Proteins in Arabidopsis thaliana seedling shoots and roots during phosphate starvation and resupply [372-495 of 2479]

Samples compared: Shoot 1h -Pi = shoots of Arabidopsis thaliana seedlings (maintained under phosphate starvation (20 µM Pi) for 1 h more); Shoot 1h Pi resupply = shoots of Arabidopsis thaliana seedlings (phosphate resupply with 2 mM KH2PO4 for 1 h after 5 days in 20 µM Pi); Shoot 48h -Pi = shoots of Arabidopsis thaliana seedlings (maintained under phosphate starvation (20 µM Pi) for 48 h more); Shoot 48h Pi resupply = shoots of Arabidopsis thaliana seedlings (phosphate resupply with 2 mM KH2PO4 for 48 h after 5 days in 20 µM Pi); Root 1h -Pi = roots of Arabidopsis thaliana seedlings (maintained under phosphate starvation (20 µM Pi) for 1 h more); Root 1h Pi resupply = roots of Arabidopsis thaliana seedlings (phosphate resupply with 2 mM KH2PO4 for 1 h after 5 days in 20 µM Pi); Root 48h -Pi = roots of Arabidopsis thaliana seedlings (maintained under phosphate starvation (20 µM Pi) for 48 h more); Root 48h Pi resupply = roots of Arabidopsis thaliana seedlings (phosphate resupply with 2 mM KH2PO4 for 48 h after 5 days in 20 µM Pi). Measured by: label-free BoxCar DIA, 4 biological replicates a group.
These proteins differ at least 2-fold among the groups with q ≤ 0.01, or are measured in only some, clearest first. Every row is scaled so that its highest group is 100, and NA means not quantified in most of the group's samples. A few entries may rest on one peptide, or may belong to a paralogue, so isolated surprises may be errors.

Symbol,Protein name,Shoot 1h -Pi,Shoot 1h Pi resupply,Shoot 48h -Pi,Shoot 48h Pi resupply,Root 1h -Pi,Root 1h Pi resupply,Root 48h -Pi,Root 48h Pi resupply
CLPR1,"ATP-dependent Clp protease proteolytic subunit-related protein 1, chloroplastic",86,100,97,85,18,17,21,15
LSH10,Protein LIGHT-DEPENDENT SHORT HYPOCOTYLS 10,49,86,68,100,4,NA,10,11
MPK3,Mitogen-activated protein kinase 3,40,47,44,<1,62,100,81,85
XTH22,Xyloglucan endotransglucosylase/hydrolase protein 22,100,88,90,50,10,7,12,14
SQE6,Squalene epoxidase 6,36,45,38,100,2,NA,6,7
SS1,"Starch synthase 1, chloroplastic/amyloplastic",74,72,100,51,9,11,10,9
PHT1-4,Inorganic phosphate transporter 1-4,100,99,100,14,42,33,55,10
STR4,"Rhodanese-like domain-containing protein 4, chloroplastic",76,100,91,54,13,2,3,4
ACR11,ACT domain-containing protein ACR11,75,100,89,87,8,7,7,8
At3g54400,Peptidase A1 domain-containing protein,91,89,68,100,19,19,16,17
NDC1,"Alternative NAD(P)H-ubiquinone oxidoreductase C1, chloroplastic/mitochondrial",88,100,88,99,21,20,23,19
GGPPS1,"Heterodimeric geranylgeranyl pyrophosphate synthase large subunit 1, chloroplastic",73,94,68,100,19,15,18,19
LAC3,Laccase-3,30,24,20,11,90,100,65,63
UGT71B1,UDP-glycosyltransferase 71B1,47,63,69,100,4,8,6,4
OVA1,"Methionine--tRNA ligase, chloroplastic/mitochondrial",82,97,93,100,19,23,18,19
CYP71A16,Cytochrome P450 71A16,13,11,11,7,67,56,54,100
CLPP4,"ATP-dependent Clp protease proteolytic subunit 4, chloroplastic",66,86,90,100,18,18,17,20
SUFE1,"SufE-like protein 1, chloroplastic/mitochondrial",83,92,100,80,14,8,15,16
At2g44790,Uclacyanin-2,17,11,12,8,100,76,71,79
PNSL4,"Photosynthetic NDH subunit of lumenal location 4, chloroplastic",65,100,62,37,6,3,11,NA
PREP1,"Presequence protease 1, chloroplastic/mitochondrial",83,93,83,100,22,21,23,21
PPD6,"PsbP domain-containing protein 6, chloroplastic",82,100,88,68,5,9,10,15
SCY1,"Preprotein translocase subunit SCY1, chloroplastic",55,100,71,94,17,15,11,16
ALDH3I1,"Aldehyde dehydrogenase family 3 member I1, chloroplastic",87,85,82,100,22,17,14,19
At2g25240,Serpin-Z10,18,21,13,10,98,100,76,98
At2g35410,Putative chloroplast RNA binding protein,55,45,48,100,6,6,7,10
ALDH3F1,Aldehyde dehydrogenase family 3 member F1,81,96,71,100,27,19,17,19
FTSH1,"ATP-dependent zinc metalloprotease FTSH 1, chloroplastic",86,94,61,100,5,5,4,2
HHL1,"Protein HHL1, chloroplastic",79,71,38,100,4,2,4,6
PER45,Peroxidase 45,28,28,21,17,96,95,91,100
CEL5,Endoglucanase 3,25,5,9,NA,86,100,66,64
SBE2.1,"1,4-alpha-glucan-branching enzyme 2-1, chloroplastic/amyloplastic",83,100,98,56,19,17,17,12
BAS1,"2-Cys peroxiredoxin BAS1, chloroplastic",87,100,97,77,18,18,18,17
rpoA,DNA-directed RNA polymerase subunit alpha,75,78,100,68,15,6,NA,23
PMAT2,Phenolic glucoside malonyltransferase 2,66,100,28,56,8,7,11,7
DIT1,"Dicarboxylate transporter 1, chloroplastic",74,100,80,76,18,17,24,16
At2g12400,Uncharacterized protein At2g12400,28,24,24,13,100,92,86,73
ZFN1,Zinc finger CCCH domain-containing protein 33,82,78,100,58,6,14,11,7
TTG1,Protein TRANSPARENT TESTA GLABRA 1,93,99,100,98,16,16,18,15
TIC110,"Protein TIC110, chloroplastic",74,95,77,100,23,20,24,19
At2g34810,Berberine bridge enzyme-like 16,87,67,100,71,6,14,11,9
At4g29690,At4g29690,18,12,19,13,100,79,82,82
At4g27400,Late embryogenesis abundant (LEA) protein-like protein,17,15,15,6,86,100,92,73
At5g46230,Uncharacterized protein At5g46230,7,NA,100,70,90,70,81,88
RPS16-1,Small ribosomal subunit protein bS16cy,76,63,65,100,9,14,8,13
CLPP6,"ATP-dependent Clp protease proteolytic subunit 6, chloroplastic",91,100,83,87,19,19,20,21
LPA3,Protein LPA3,83,100,92,70,8,8,8,7
PU1,"Pullulanase 1, chloroplastic",94,92,100,55,3,5,16,1
CLPR4,"ATP-dependent Clp protease proteolytic subunit-related protein 4, chloroplastic",66,100,91,84,18,14,13,13
At4g15393,Uncharacterized protein,21,19,12,10,86,66,63,100
HEME1,"Uroporphyrinogen decarboxylase 1, chloroplastic",53,77,100,63,14,13,9,15
PHT4;4,"Ascorbate transporter, chloroplastic",57,67,67,100,12,10,13,10
FKBP16-4,"Peptidyl-prolyl cis-trans isomerase FKBP16-4, chloroplastic",100,82,100,56,NA,NA,NA,6
ATX1,Copper transport protein ATX1,55,47,76,100,11,7,22,27
NIA2,Nitrate reductase [NADH] 2,58,67,54,100,19,26,26,14
rpl14,Large ribosomal subunit protein uL14c,79,92,55,100,11,9,8,14
CYP97C1,"Carotene epsilon-monooxygenase, chloroplastic",72,100,75,77,NA,NA,6,NA
PME44,Probable pectinesterase/pectinesterase inhibitor 44,67,70,68,100,15,12,12,18
At5g23840,MD-2-related lipid-recognition domain-containing protein,21,17,11,9,89,70,59,100
TGG5,Myrosinase 5,20,17,16,10,100,84,64,76
At1g58270,Expressed protein,29,25,31,12,100,79,73,81
At5g66470,"GTPase ERA-like, chloroplastic",8,16,15,100,NA,<1,NA,NA
CYP71A18/CYP71A12,Cytochrome P450 71A18,100,93,90,65,13,15,18,12
SSL8,Protein STRICTOSIDINE SYNTHASE-LIKE 8,29,21,21,15,86,100,85,84
GSTU19,Glutathione S-transferase U19,81,73,100,51,22,21,28,19
CURT1A,"Protein CURVATURE THYLAKOID 1A, chloroplastic",80,83,100,74,4,5,3,15
THI1,"Thiamine thiazole synthase, chloroplastic",87,77,80,100,5,18,3,17
BGAL2,Beta-galactosidase 2,66,100,76,59,13,15,13,11
AGAL2,Alpha-galactosidase 2,82,85,100,40,20,17,14,2
At5g15780,Proline-rich protein,31,57,58,100,12,9,<1,14
AAE15,"Long-chain-fatty-acid--[acyl-carrier-protein] ligase AEE15, chloroplastic",89,94,100,66,28,26,32,22
At4g15390,HSR201 like protein,19,21,13,10,100,100,71,95
At1g29025,Calcium-binding EF-hand family protein,33,10,23,100,4,6,3,3
LHCA1,"Chlorophyll a-b binding protein 6, chloroplastic",54,100,57,93,4,NA,NA,4
At5g05200,"Uncharacterized aarF domain-containing protein kinase At5g05200, chloroplastic",78,94,100,67,24,16,23,13
HIPP25,Heavy metal-associated isoprenylated plant protein 25,23,19,29,13,78,97,100,85
CYP89A2,Cytochrome P450 89A2,73,78,81,100,11,16,17,19
JAL16,Jacalin-related lectin 16,40,7,30,1,51,100,81,72
FAP3,"Fatty-acid-binding protein 3, chloroplastic",79,100,96,76,15,19,14,14
At3g04560,F7O18.3 protein,NA,<1,NA,NA,NA,NA,91,100
LAC7,Laccase-7,29,26,26,15,89,81,100,88
RPL9,Large ribosomal subunit protein bL9c,57,55,37,100,9,10,17,5
At5g25770,Alpha/beta-Hydrolases superfamily protein,37,27,34,17,96,86,78,100
NIT2,Nitrilase 2,70,49,87,100,12,9,39,40
At1g23180,ARM repeat superfamily protein,62,73,89,100,17,22,20,21
AT4G39960.1,,50,46,50,100,15,11,8,9
TGG4,Myrosinase 4,23,17,16,10,100,88,71,93
UGT87A2,UDP-glycosyltransferase 87A2,56,60,100,45,9,12,13,8
ndhH,"NAD(P)H-quinone oxidoreductase subunit H, chloroplastic",70,100,81,51,NA,5,3,NA
AGAL3,Alpha-galactosidase 3,28,25,32,15,100,73,74,81
CYP37,"Peptidyl-prolyl cis-trans isomerase CYP37, chloroplastic",100,96,81,64,4,11,5,7
ABC1K1,"Protein ACTIVITY OF BC1 COMPLEX KINASE 1, chloroplastic",81,100,88,63,17,18,18,13
At5g67290,Uncharacterized protein At5g67290,92,100,71,93,23,16,23,26
CLPC2,"Chaperone protein ClpC2, chloroplastic",48,62,51,100,25,26,28,26
At5g44390,Berberine bridge enzyme-like 25,76,77,54,100,14,14,16,14
ERD2B,ER lumen protein-retaining receptor B,54,<1,100,16,68,72,51,62
GRXS16,"Bifunctional monothiol glutaredoxin-S16, chloroplastic",76,82,94,100,17,18,23,17
At1g32220,"Uncharacterized protein At1g32220, chloroplastic",86,99,84,100,11,10,16,13
At2g43610,Endochitinase At2g43610,19,15,20,15,100,95,77,67
AIR3,Subtilisin-like protease SBT5.3,91,100,82,56,29,26,24,19
MLP329,MLP-like protein 329,15,10,10,8,100,88,69,94
AT5G26260.1,,24,21,18,12,99,77,74,100
CP12-1,"Calvin cycle protein CP12-1, chloroplastic",100,78,87,68,6,5,5,10
ZEP,"Zeaxanthin epoxidase, chloroplastic",67,100,79,97,23,14,12,15
BASS2,"Sodium/pyruvate cotransporter BASS2, chloroplastic",81,77,65,100,10,15,11,19
ABCC3,ABC transporter C family member 3,73,65,100,15,10,12,12,5
At5g14260,Uncharacterized protein At5g14260,84,100,87,66,21,23,19,18
BGAL1,Beta-galactosidase 1,41,40,37,100,17,16,17,21
At1g31160,HINT 2,72,100,86,66,17,22,25,23
PAP9,"Probable plastid-lipid-associated protein 9, chloroplastic",78,77,100,87,18,24,21,21
clpP1,Chloroplastic ATP-dependent Clp protease proteolytic subunit 1,65,100,80,63,16,15,14,13
ACP4,"Acyl carrier protein 4, chloroplastic",92,83,94,100,6,NA,5,NA
ASK3/ASK2/ASK8/…,Shaggy-related protein kinase gamma,59,100,55,64,6,8,12,8
EMB2768,"Tyrosine--tRNA ligase, chloroplastic/mitochondrial",79,91,100,91,17,25,24,28
ANN2,Annexin D2,26,20,23,21,100,91,71,94
NPF7.2,Protein NRT1/ PTR FAMILY 7.2,45,100,60,60,5,7,24,15
At2g44540/At2g44550/At2g44570,Endoglucanase 12,21,23,17,9,100,97,86,78
SBE2.2,"1,4-alpha-glucan-branching enzyme 2-2, chloroplastic/amyloplastic",76,86,100,57,17,22,23,20
At4g24780,Probable pectate lyase 18,92,100,72,94,19,15,17,15
OCT1,Organic cation/carnitine transporter 1,35,18,41,3,65,55,100,9
VHA-B1,V-type proton ATPase subunit B1,90,90,77,100,21,9,15,13
At3g59780,Rhodanese/Cell cycle control phosphatase superfamily protein,75,100,75,57,8,10,9,11
NMT2,Phosphoethanolamine N-methyltransferase 2,33,31,26,22,100,91,84,90
PER27,Peroxidase 27,26,23,28,10,77,91,100,89